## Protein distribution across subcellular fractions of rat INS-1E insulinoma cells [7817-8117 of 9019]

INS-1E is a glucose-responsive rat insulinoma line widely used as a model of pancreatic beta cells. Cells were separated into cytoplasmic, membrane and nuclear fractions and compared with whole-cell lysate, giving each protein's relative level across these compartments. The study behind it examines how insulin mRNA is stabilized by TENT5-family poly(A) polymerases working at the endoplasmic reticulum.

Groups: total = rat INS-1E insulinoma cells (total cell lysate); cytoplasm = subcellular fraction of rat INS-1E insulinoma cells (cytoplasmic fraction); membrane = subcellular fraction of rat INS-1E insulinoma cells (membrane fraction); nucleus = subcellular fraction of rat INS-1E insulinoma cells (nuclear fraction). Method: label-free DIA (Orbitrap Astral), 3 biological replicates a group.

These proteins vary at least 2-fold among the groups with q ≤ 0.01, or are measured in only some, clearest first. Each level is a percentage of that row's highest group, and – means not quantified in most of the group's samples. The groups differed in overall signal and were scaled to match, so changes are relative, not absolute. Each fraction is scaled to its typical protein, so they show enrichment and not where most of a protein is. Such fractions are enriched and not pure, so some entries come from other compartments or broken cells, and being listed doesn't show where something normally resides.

| Symbol | Name | total | cytoplasm | membrane | nucleus |
| --- | --- | --- | --- | --- | --- |
| Samd10 | Sterile alpha motif domain containing 10 | 63 | – | 20 | 100 |
| Spire2 | Spire-type actin nucleation factor 2 | 55 | 100 | 24 | 44 |
| Cry1 | Cryptochrome-1 | 44 | 100 | 41 | 29 |
| Trappc5 | Trafficking protein particle complex subunit 5 | 44 | 100 | 44 | 45 |
| Parp10 | Poly [ADP-ribose] polymerase | 45 | 100 | – | – |
| Zranb3 | Zinc finger RANBP2-type containing 3 | 55 | 42 | 100 | 38 |
| Derl1 | Derlin | 41 | – | 100 | 46 |
| Nbl1 | Neuroblastoma suppressor of tumorigenicity 1 | 42 | 20 | 100 | – |
| Ttll7 | Tubulin tyrosine ligase like 7 | 37 | 50 | 41 | 100 |
| Mindy3 | Ubiquitin carboxyl-terminal hydrolase MINDY | 36 | 100 | – | – |
| Cntrl | Centriolin | 45 | 69 | 38 | 100 |
| Rimkla | N-acetylaspartylglutamate synthase | 33 | 100 | – | – |
| Lrrc8d | Volume-regulated anion channel subunit LRRC8D | 41 | – | 100 | 76 |
| Adgrb3 | Adhesion G protein-coupled receptor B3 | 21 | – | 53 | 100 |
| Fam184b | Family with sequence similarity 184, member B | 40 | 100 | – | 27 |
| Zfc3h1 | Zinc finger, C3H1-type containing | 42 | – | 94 | 100 |
| Slc35g1 | Solute carrier family 35, member G1 | 29 | – | 38 | 100 |
| Rfc3 | Replication factor C subunit 3 | 56 | 37 | 100 | 55 |
| Mbip | MAP3K12 binding inhibitory protein 1 | 33 | – | 71 | 100 |
| Tmem179 | Transmembrane protein 179 | 29 | – | 100 | – |
| Oip5 | Opa interacting protein 5 | 27 | 36 | – | 100 |
| Zftraf1 | Zinc finger TRAF-type-containing protein 1 | 100 | 91 | 52 | 38 |
| Kif13a | Kinesin family member 13A | 37 | 100 | – | – |
| Pdzrn4 | PDZ domain containing RING finger 4 | 36 | 94 | 44 | 100 |
| Dnaaf2 | Protein kintoun | 37 | 100 | – | 34 |
| Med12l | Mediator complex subunit 12L | 47 | – | 100 | 45 |
| Rcan3 | RCAN family member 3 | 40 | 100 | – | – |
| Ccna2 | Cyclin-A2 | 47 | 100 | 60 | 36 |
| Sobp | Sine oculis-binding protein homolog | 38 | – | 100 | 27 |
| Cstf2 | Cleavage stimulation factor subunit 2 | 32 | 47 | 26 | 100 |
| Polg | DNA polymerase subunit gamma-1 | 40 | – | 100 | 40 |
| Syt12 | Synaptotagmin-12 | 60 | 33 | 100 | 46 |
| Gamt | Guanidinoacetate N-methyltransferase | 34 | 100 | – | – |
| Bnip3 | BCL2 interacting protein 3 | 31 | – | 96 | 100 |
| Skic8 | Superkiller complex protein 8 | 48 | 47 | 37 | 100 |
| Tsku | Tsukushi | 34 | – | 61 | 100 |
| Tollip | Toll-interacting protein | 69 | 94 | 33 | 100 |
| Rps18 | Small ribosomal subunit protein uS13 | 48 | 37 | 58 | 100 |
| Pak5 | Serine/threonine-protein kinase PAK 5 | 29 | 39 | – | 100 |
| Rsph9 | Radial spoke head protein 9 homolog | 68 | 100 | 27 | 35 |
| Tpk1 | Thiamine pyrophosphokinase | 36 | 100 | – | – |
| Trdmt1 | tRNA (cytosine(38)-C(5))-methyltransferase | 34 | 100 | – | – |
| Axin2 | Axin-2 | 40 | – | – | 100 |
| Pstpip2 | Proline-serine-threonine phosphatase-interacting protein 2 | 44 | 100 | 36 | – |
| H2ax | Histone H2A | 51 | 96 | 41 | 100 |
| Fzd6 | Frizzled-6 | 36 | – | 100 | 40 |
| Rps10 | Small ribosomal subunit protein eS10 | 52 | 39 | 72 | 100 |
| Ccndbp1 | Cyclin-D1-binding protein 1 | 35 | 100 | – | – |
| Lnx2 | Ligand of Numb protein X 2 | 59 | 100 | 32 | 73 |
| Ccne2 | Cyclin E2 | 37 | 27 | 70 | 100 |
| Traf5 | TNF receptor-associated factor | 41 | 100 | 33 | 54 |
| Cep295 | Centrosomal protein 295 | 35 | 82 | 26 | 100 |
| Pex26 | Peroxisomal biogenesis factor 26 | 49 | – | 100 | 44 |
| Ino80d | INO80 complex subunit D | 41 | – | 49 | 100 |
| St6galnac4 | ST6 N-acetylgalactosaminide alpha-2,6-sialyltransferase 4 | 41 | – | 100 | 39 |
| Nek3 | Serine/threonine-protein kinase Nek3 | 37 | 100 | – | – |
| Mink1 | non-specific serine/threonine protein kinase | 57 | 100 | 49 | 39 |
| Gemin2 | Gem-associated protein 2 | 51 | 29 | 100 | 78 |
| Wdsub1 | WD repeat, SAM and U-box domain-containing protein 1 | 31 | 100 | – | – |
| Mplkip | M-phase specific PLK1 interacting protein | 54 | 100 | 26 | – |
| Pi15 | Peptidase inhibitor 15 | 29 | – | 60 | 100 |
| Lhx4 | LIM homeobox 4 | 21 | – | – | 100 |
| Syn1 | Synapsin-1 | 47 | 100 | 27 | 21 |
| Taf4b | TATA-box binding protein associated factor 4b | 17 | 100 | 52 | 37 |
| Btbd1 | BTB (POZ) domain containing 1 | 49 | 67 | 31 | 100 |
| Creg2 | Cellular repressor of E1A-stimulated genes 2 | 28 | – | 43 | 100 |
| Snu13 | NHP2-like protein 1 | 33 | 33 | 43 | 100 |
| Coa7 | Cytochrome c oxidase assembly factor 7 | 46 | – | 100 | 55 |
| Fam98b | Family with sequence similarity 98, member B | 48 | 41 | 100 | 45 |
| Ifitm2 | Interferon induced transmembrane protein 3 | 69 | – | 100 | 26 |
| Tmem192 | Transmembrane protein 192 | 38 | – | 100 | 52 |
| Ceacam1 | Cell adhesion molecule CEACAM1 | 28 | – | 24 | 100 |
| Kirrel1 | Kin of IRRE-like protein 1 | 34 | – | 59 | 100 |
| Fbxl21 | F-box and leucine-rich repeat protein 21 | 35 | 100 | – | – |
| Gtpbp2 | GTP binding protein 2 | 39 | 43 | 42 | 100 |
| Spmip4 | Sperm-associated microtubule inner protein 4 | 26 | – | – | 100 |
| Pacsin3 | Protein kinase C and casein kinase substrate in neurons 3 | 53 | 34 | 85 | 100 |
| Recql4 | DNA 3'-5' helicase | 44 | 28 | 55 | 100 |
| Ddx20 | Probable ATP-dependent RNA helicase DDX20 | 55 | 41 | 98 | 100 |
| Krtcap3 | Keratinocyte-associated protein 3 | 32 | – | 47 | 100 |
| Septin4 | Septin-4 | 20 | 100 | – | – |
| Sufu | Suppressor of fused homolog | 56 | 100 | 39 | 60 |
| Otud4 | ubiquitinyl hydrolase 1 | 62 | 37 | 100 | 92 |
| Nfkbia | NF-kappa-B inhibitor alpha | 37 | 100 | – | – |
| Osbpl10 | Oxysterol-binding protein | 60 | 38 | 100 | 36 |
| Prrc2c | Proline-rich coiled-coil 2C | 53 | 38 | 100 | 51 |
| Klhl24 | Kelch-like protein 24 | 51 | 81 | 40 | 100 |
| Cdca3 | Cell division cycle-associated protein 3 | 86 | 36 | 100 | 71 |
| Zmym6 | Zinc finger MYM-type containing 6 | 37 | – | 88 | 100 |
| Vcpkmt | Valosin containing protein lysine methyltransferase | 31 | 100 | – | – |
| Camsap3 | Calmodulin regulated spectrin-associated protein family, member 3 | 45 | 100 | 43 | 48 |
| Camk2a | Calcium/calmodulin-dependent protein kinase type II subunit alpha | 43 | – | 100 | 30 |
| Rhbdl3 | Rhomboid-related protein 3 | 31 | – | 48 | 100 |
| Dock10 | Dedicator of cytokinesis 10 | 60 | 66 | 100 | 38 |
| Cdc14b | Cell division cycle 14B | 17 | – | 100 | 43 |
| Rc3h1 | RING-type E3 ubiquitin transferase | 57 | 38 | 100 | 68 |
| Ube2l6 | Ubiquitin/ISG15-conjugating enzyme E2 L6 | 47 | 100 | – | – |
| Tnfaip8 | Tumor necrosis factor alpha-induced protein 8 | 35 | 100 | – | – |
| Mindy2 | Ubiquitin carboxyl-terminal hydrolase | 84 | 100 | 63 | 29 |
| Tmcc2 | Transmembrane and coiled-coil domain family 2 | 41 | – | 100 | 47 |
| Ssbp2 | Single-stranded DNA binding protein 2 | 39 | 32 | 40 | 100 |
| Sh3d19 | SH3 domain containing 19 | 36 | 37 | 42 | 100 |
| Casp8 | Caspase-8 | 30 | 100 | – | – |
| Gale | UDP-glucose 4-epimerase | 38 | 100 | – | – |
| Eif2ak1 | Eukaryotic translation initiation factor 2-alpha kinase 1 | 37 | 100 | – | 21 |
| Tmtc2 | dolichyl-phosphate-mannose--protein mannosyltransferase | 34 | – | 100 | 45 |
| Cnst | Consortin, connexin sorting protein | 40 | – | 100 | 31 |
| Iffo1 | Intermediate filament family orphan 1 | 41 | 81 | – | 100 |
| Atr | Serine/threonine-protein kinase ATR | 54 | 43 | 100 | 46 |
| Pex12 | Peroxisome assembly protein 12 | 46 | – | 100 | 36 |
| Sharpin | Sharpin | 38 | 100 | – | – |
| Ago4 | Protein argonaute-4 | 62 | 100 | 30 | 30 |
| Nhej1 | Non-homologous end-joining factor 1 | 32 | – | 100 | – |
| Trps1 | Transcriptional repressor GATA binding 1 | 49 | 42 | 100 | 58 |
| Prkar2b | cAMP-dependent protein kinase type II-beta regulatory subunit | 40 | 41 | 42 | 100 |
| Vti1a | Vesicle transport through interaction with t-SNAREs homolog 1A | 88 | 32 | 100 | 58 |
| Sh3pxd2b | SH3 and PX domains 2B | 37 | 100 | – | – |
| Rbl2 | Retinoblastoma-like protein 2 | 55 | 45 | 100 | 36 |
| Gid8 | GID complex subunit 8 homolog | 35 | 100 | 34 | 33 |
| Mfsd3 | Major facilitator superfamily domain-containing protein 3 | 42 | – | 100 | 36 |
| Kcnip1 | A-type potassium channel modulatory protein KCNIP1 | 34 | 67 | 25 | 100 |
| Gorasp1 | Golgi reassembly-stacking protein 1 | 52 | – | 100 | 45 |
| Sncaip | Synuclein, alpha interacting protein | 73 | 100 | 35 | 42 |
| Dsel | Dermatan sulfate epimerase-like | 41 | – | 100 | 33 |
| Ap5m1 | AP-5 complex subunit mu-1 | 57 | 100 | 51 | 36 |
| Qpctl | Glutaminyl-peptide cyclotransferase-like protein | 43 | – | 100 | 38 |
| Rin2 | Ras and Rab interactor 2 | 47 | 100 | – | – |
| Osbpl3 | Oxysterol-binding protein | 51 | 100 | 64 | 42 |
| Zfp763 | Zinc finger protein 763 | 21 | – | – | 100 |
| Zfp868 | Similar to expressed sequence AI449175 | 41 | 36 | 32 | 100 |
| Rpl26 | Ribosomal protein L26 | 48 | 34 | 67 | 100 |
| Tbc1d30 | TBC1 domain family member 30 | 43 | – | 100 | 75 |
| Nadsyn1 | Glutamine-dependent NAD(+) synthetase | 37 | 100 | – | – |
| Bok | Bcl-2-related ovarian killer protein | 38 | – | 100 | 40 |
| Atg4a | Cysteine protease | 33 | 100 | – | – |
| Cnnm3 | Metal transporter | 46 | – | 100 | 80 |
| Eif3g | Eukaryotic translation initiation factor 3 subunit G | 51 | 100 | 79 | 44 |
| Usp30 | Ubiquitin carboxyl-terminal hydrolase 30 | 44 | – | 96 | 100 |
| Fat3 | Protocadherin Fat 3 | 45 | – | 72 | 100 |
| Arl14ep | ARL14 effector protein | 57 | 100 | 42 | 50 |
| Kmt2e | Lysine methyltransferase 2E | 36 | – | 82 | 100 |
| Cyp2j10 | unspecific monooxygenase | 38 | – | 100 | 34 |
| Rnpepl1 | Arginyl aminopeptidase like 1 | 27 | 100 | – | – |
| Rps25 | Small ribosomal subunit protein eS25 | 46 | 39 | 57 | 100 |
| Zfp451 | Zinc finger protein 451 | 55 | 40 | 100 | 73 |
| Ncor1 | Nuclear receptor co-repressor 1 | 62 | 42 | 100 | 81 |
| Tmem126b | Complex I assembly factor TMEM126B, mitochondrial | 37 | – | 85 | 100 |
| Pcdhb10 | Protocadherin beta 10 | 37 | – | 100 | 35 |
| Rps13 | Small ribosomal subunit protein uS15 | 55 | 33 | 58 | 100 |
| Coq9 | Ubiquinone biosynthesis protein COQ9, mitochondrial | 59 | – | 100 | 24 |
| Polr2f | DNA-directed RNA polymerases I, II, and III subunit RPABC2 | 49 | 29 | 86 | 100 |
| Tbxas1 | Thromboxane-A synthase | 67 | – | 100 | 29 |
| Slc35d3 | Solute carrier family 35, member D3 | 46 | – | 100 | 42 |
| Erg28 | Ergosterol biosynthesis 28 homolog | 43 | – | 100 | 33 |
| Fxn | Frataxin, mitochondrial | 26 | – | 100 | 18 |
| Gclc | Glutamate--cysteine ligase catalytic subunit | 37 | 100 | – | – |
| Nde1 | Nuclear distribution protein nudE homolog 1 | 29 | – | – | 100 |
| Glce | heparosan-N-sulfate-glucuronate 5-epimerase | 42 | – | 100 | 41 |
| Tmem94 | Transmembrane protein 94 | 41 | – | 73 | 100 |
| Nabp2 | SOSS complex subunit B1 | 40 | 47 | 29 | 100 |
| Rnaseh1 | Ribonuclease H1 | 67 | 45 | 100 | 30 |
| Bltp1 | Bridge-like lipid transfer protein family member 1 | 42 | – | 100 | 74 |
| Cadm3 | Cell adhesion molecule 3 | 46 | – | 46 | 100 |
| Tpgs2 | Tubulin polyglutamylase complex subunit 2 | 35 | 31 | 65 | 100 |
| Gfod2 | Gfo/Idh/MocA-like oxidoreductase domain containing 2 | 67 | 100 | 68 | 25 |
| Taf8 | Transcription initiation factor TFIID subunit 8 | 47 | 41 | 67 | 100 |
| Aff1 | ALF transcription elongation factor 1 | 33 | – | 100 | 48 |
| Osbpl6 | Oxysterol-binding protein | 55 | 100 | 58 | 42 |
| Slc23a2 | Solute carrier family 23 member 2 | 35 | – | 47 | 100 |
| Arsl | Steryl-sulfatase | 48 | – | 100 | 32 |
| Zdhhc21 | Palmitoyltransferase | 36 | – | 100 | 32 |
| Tex30 | Testis expressed 30 | 48 | 100 | 67 | – |
| Mybl2 | MYB proto-oncogene like 2 | 37 | – | 100 | 73 |
| Ccnh | Cyclin-H | 65 | 80 | 38 | 100 |
| Tamalin | General receptor for phosphoinositides 1-associated scaffold protein | 22 | – | 24 | 100 |
| Slc2a6 | Solute carrier family 2 member 6 | 49 | – | 100 | 42 |
| Asf1a | Anti-silencing function 1A histone chaperone | 49 | 100 | 33 | 65 |
| Sypl1 | Synaptophysin-like 1 | 44 | – | 78 | 100 |
| Tyw5 | tRNA-yW synthesizing protein 5 | 39 | 100 | – | – |
| Rusc2 | RUN and SH3 domain containing 2 | 38 | 66 | 44 | 100 |
| Lancl3 | LanC-like protein 3 | 34 | 100 | – | – |
| Fosl2 | Fos-related antigen 2 | 28 | – | 59 | 100 |
| Caprin1 | Caprin-1 | 52 | 37 | 100 | 86 |
| Zc3h12b | Zinc finger CCCH-type containing 12B | 64 | 100 | 25 | 85 |
| Yjefn3 | NADH dehydrogenase [ubiquinone] 1 alpha subcomplex subunit 13 | 30 | – | 50 | 100 |
| Alas1 | 5-aminolevulinate synthase, non-specific, mitochondrial | 35 | – | 100 | – |
| Foxn3 | Forkhead box protein N3 | 28 | – | 92 | 100 |
| Birc3 | RING-type E3 ubiquitin transferase | 28 | 61 | – | 100 |
| Dusp16 | Dual specificity phosphatase 16 | 43 | 100 | – | 32 |
| Cenatac | Centrosomal AT-AC splicing factor | 56 | 26 | 87 | 100 |
| Fhod1 | Formin homology 2 domain containing 1 | 32 | 100 | – | – |
| Radil | Rap associating with DIL domain | 35 | 100 | – | 87 |
| Atrip | ATR interacting protein | 62 | 41 | 100 | 40 |
| Pnpla7 | lysophospholipase | 43 | – | 100 | 87 |
| Cyp46a1 | Cytochrome P450, family 46, subfamily a, polypeptide 1 | 30 | – | 100 | 45 |
| Il6st | Interleukin-6 receptor subunit beta | 62 | 38 | 100 | 55 |
| Rab5if | RAB5 interacting factor | 42 | – | 100 | 37 |
| Trerf1 | Transcriptional regulating factor 1 | 56 | 36 | 69 | 100 |
| Arhgef40 | Rho guanine nucleotide exchange factor 40 | 46 | 55 | 44 | 100 |
| Depdc1b | DEP domain-containing protein 1B | 28 | 37 | 29 | 100 |
| Tm9sf1 | Transmembrane 9 superfamily member 1 | 41 | – | 100 | 58 |
| Kcnk1 | Potassium channel subfamily K member 1 | 46 | – | 100 | 33 |
| Tmcc1 | Transmembrane and coiled-coil domain family 1 | 43 | – | 100 | 42 |
| Chrd | Chordin | 37 | – | 66 | 100 |
| Abhd10 | Palmitoyl-protein thioesterase ABHD10, mitochondrial | 70 | – | 100 | 42 |
| Cish | Cytokine-inducible SH2-containing protein | 38 | 100 | – | – |
| Mrpl34 | Large ribosomal subunit protein bL34m | 63 | – | 100 | 37 |
| Rtkn2 | Rhotekin 2 | 25 | 100 | – | – |
| Mbd4 | Methyl-CpG-binding domain protein 4 | 29 | – | 100 | 82 |
| Zfp955b | Zinc finger protein 955B | 23 | – | – | 100 |
| Otx1 | Homeobox protein OTX1 | 22 | – | 21 | 100 |
| Ago3 | Protein argonaute-3 | 54 | 53 | 39 | 100 |
| Unc13a | Unc-13 homolog A | 32 | 41 | 34 | 100 |
| Arhgap10 | Rho GTPase activating protein 10 | 66 | 57 | 100 | 33 |
| Med10 | Mediator of RNA polymerase II transcription subunit 10 | 34 | – | 89 | 100 |
| Tle1 | TLE family member 1, transcriptional corepressor | 81 | 100 | 31 | 32 |
| Fbxl3 | F-box and leucine-rich repeat protein 3 | 47 | 100 | – | – |
| Amd1 | S-adenosylmethionine decarboxylase proenzyme | 32 | 100 | – | – |
| Ufd1 | Ubiquitin recognition factor in ER-associated degradation protein 1 | 49 | 100 | 40 | 43 |
| Ammecr1l | AMMECR1 like | 60 | 100 | 53 | 38 |
| Cdk9 | Cyclin-dependent kinase 9 | 55 | 39 | 100 | 87 |
| Tnrc6b | Trinucleotide repeat containing adaptor 6B | 54 | 35 | 41 | 100 |
| Slc32a1 | Vesicular inhibitory amino acid transporter | 43 | 36 | 100 | 44 |
| Snrnp25 | Small nuclear ribonucleoprotein U11/U12 subunit 25 | 21 | – | – | 100 |
| Cpne7 | Copine-7 | 44 | 100 | – | – |
| Dclk2 | Serine/threonine-protein kinase DCLK2 | 50 | 38 | 100 | 60 |
| Chpf | Hexosyltransferase | 40 | – | 100 | 42 |
| Hspa12a | Heat shock 70 kDa protein 12A | 72 | 100 | 40 | 47 |
| Tns1 | Tensin 1 | 23 | 100 | – | – |
| Larp4b | La ribonucleoprotein 4B | 56 | 34 | 89 | 100 |
| Tysnd1 | Peroxisomal leader peptide-processing protease | 36 | – | 61 | 100 |
| Ubtd2 | Ubiquitin domain containing 2 | 51 | 35 | 84 | 100 |
| A0ABK0M9W1 | Ribosomal protein L32 like 3 | 62 | 33 | 89 | 100 |
| Rbm41 | RNA-binding protein 41 | 32 | – | 66 | 100 |
| Derpc | Decreased expression in renal and prostate cancer protein | 100 | 84 | 36 | – |
| Unc93b1 | Protein unc-93 homolog B1 | 28 | – | 100 | 36 |
| Piga | phosphatidylinositol N-acetylglucosaminyltransferase | 35 | – | 100 | – |
| Esrrg | Estrogen-related receptor gamma | 45 | – | 100 | 90 |
| B9d1 | B9 domain-containing protein 1 | 38 | – | 57 | 100 |
| Pigh | Phosphatidylinositol glycan anchor biosynthesis, class H | 50 | – | 100 | 36 |
| Kdm8 | JmjC domain-containing protein 5 | 38 | 100 | – | – |
| Abcd4 | ATP binding cassette subfamily D member 4 | 30 | – | 100 | – |
| Polr3e | RNA polymerase III subunit E | 89 | 100 | 77 | 41 |
| Ric3 | RIC3 acetylcholine receptor chaperone | 42 | – | 100 | 38 |
| Ankrd9 | Ankyrin repeat domain-containing protein 9 | 32 | 100 | – | – |
| Creb3l2 | Cyclic AMP-responsive element-binding protein 3-like protein 2 | 41 | – | 100 | 39 |
| Naa80 | N-alpha-acetyltransferase 80 | 32 | 100 | – | – |
| Ube2f | NEDD8-conjugating enzyme UBE2F | 37 | 100 | – | – |
| Mettl27 | Methyltransferase like 27 | 35 | 100 | – | – |
| Scly | Selenocysteine lyase | 39 | 100 | – | – |
| Fhip1a | FHF complex subunit HOOK interacting protein 1A | 37 | 100 | – | 35 |
| Rfng | Beta-1,3-N-acetylglucosaminyltransferase | 44 | – | 100 | 39 |
| Zfp612 | Zinc finger protein 612 | 25 | – | – | 100 |
| Swsap1 | SWIM-type zinc finger 7 associated protein 1 | 34 | 100 | – | – |
| Dpep1 | Dipeptidase 1 | 20 | – | – | 100 |
| Rab31 | Ras-related protein Rab-31 | 100 | – | 38 | 81 |
| Anapc11 | Anaphase-promoting complex subunit 11 | 100 | 32 | 31 | 22 |
| Tmem50a | Transmembrane protein 50A | 22 | – | 100 | 33 |
| Trim59 | Tripartite motif-containing protein 59 | 44 | – | 100 | 41 |
| Zfp808l2 | Zinc finger protein 808 like 2 | 34 | – | – | 100 |
| Kctd8 | Potassium channel tetramerization domain containing 8 | 26 | – | – | 100 |
| Kif27 | Kinesin-like protein KIF27 | 44 | 69 | 41 | 100 |
| Cenph | Centromere protein H | 53 | 100 | 35 | 91 |
| Serping1 | Plasma protease C1 inhibitor | 25 | – | 100 | – |
| Pigp | Phosphatidylinositol glycan anchor biosynthesis, class P | 35 | – | 100 | – |
| Slc52a2 | Solute carrier family 52, riboflavin transporter, member 2 | 41 | – | 87 | 100 |
| Gli2 | GLI family zinc finger 2 | 36 | 100 | 23 | 41 |
| Dcxr | L-xylulose reductase | 25 | 100 | – | – |
| Pcdhb7 | Protocadherin beta 7 | 41 | – | 100 | 49 |
| Phtf2 | Putative homeodomain transcription factor 2 | 42 | – | 100 | 58 |
| Rpl13l1 | Large ribosomal subunit protein eL13 | 58 | 39 | 70 | 100 |
| Cdc26 | Anaphase-promoting complex subunit CDC26 | 31 | 100 | 78 | 30 |
| Uqcc3 | Ubiquinol-cytochrome-c reductase complex assembly factor 3 | 32 | – | 100 | – |
| Rab4b | Ras-related protein Rab-4B | 80 | 45 | 100 | 59 |
| Mapkbp1 | Mitogen activated protein kinase binding protein 1 | 34 | 46 | 40 | 100 |
| Nudt15 | Nudix hydrolase 15 | 31 | 100 | – | – |
| Ankrd10 | Ankyrin repeat domain 10 | 42 | 100 | – | – |
| Rnf217 | RBR-type E3 ubiquitin transferase | 27 | – | 34 | 100 |
| Bicc1 | BicC family RNA binding protein 1 | 72 | 100 | 51 | 38 |
| Nat1 | Arylamine N-acetyltransferase 1 | 37 | 100 | – | – |
| Rabgap1l | RAB GTPase activating protein 1-like | 43 | 100 | – | – |
| Eif4e3 | Eukaryotic translation initiation factor 4E family member 3 | 57 | 100 | 32 | – |
| Rfesd | Rieske domain-containing protein | 37 | 100 | – | – |
| Slc4a1ap | Solute carrier family 4 member 1 adaptor protein | 95 | 100 | 93 | 44 |
| Fbxo45 | F-box/SPRY domain-containing protein 1 | 58 | 100 | 36 | 89 |
| Rab13 | Ras-related protein Rab-13 | 64 | 44 | 100 | 32 |
| Ube2q2 | Ubiquitin conjugating enzyme E2 Q2 | 40 | 100 | – | – |
| Rpl34 | Large ribosomal subunit protein eL34 | 44 | 38 | 56 | 100 |
| Nipal2 | NIPA-like domain containing 2 | 45 | – | 100 | 33 |
| Ift172 | Intraflagellar transport 172 | 45 | 51 | 64 | 100 |
| Ripk4 | Receptor-interacting serine/threonine-protein kinase 4 | 25 | 31 | 27 | 100 |
| Pdss2 | All trans-polyprenyl-diphosphate synthase PDSS2 | 44 | – | 100 | 39 |
| Dipk2a | Divergent protein kinase domain 2A | 44 | – | 100 | 90 |
| Tm7sf3 | Transmembrane 7 superfamily member 3 | 50 | – | 100 | 40 |
| Gsta6 | Glutathione S-transferase A6 | 23 | 100 | – | – |
| Slco4a1 | Solute carrier organic anion transporter family member 4A1 | 50 | 24 | 100 | 62 |
| Far2 | Fatty acyl-CoA reductase | 47 | 43 | 100 | 26 |
| Irf2bp2 | Interferon regulatory factor 2 binding protein 2 | 74 | 44 | 100 | 45 |
| Mtarc2 | Mitochondrial amidoxime reducing component 2 | 41 | – | 100 | 72 |
| Mtss1 | MTSS I-BAR domain containing 1 | 57 | 100 | 45 | 43 |
| Rpsa | Small ribosomal subunit protein uS2 | 44 | 37 | 64 | 100 |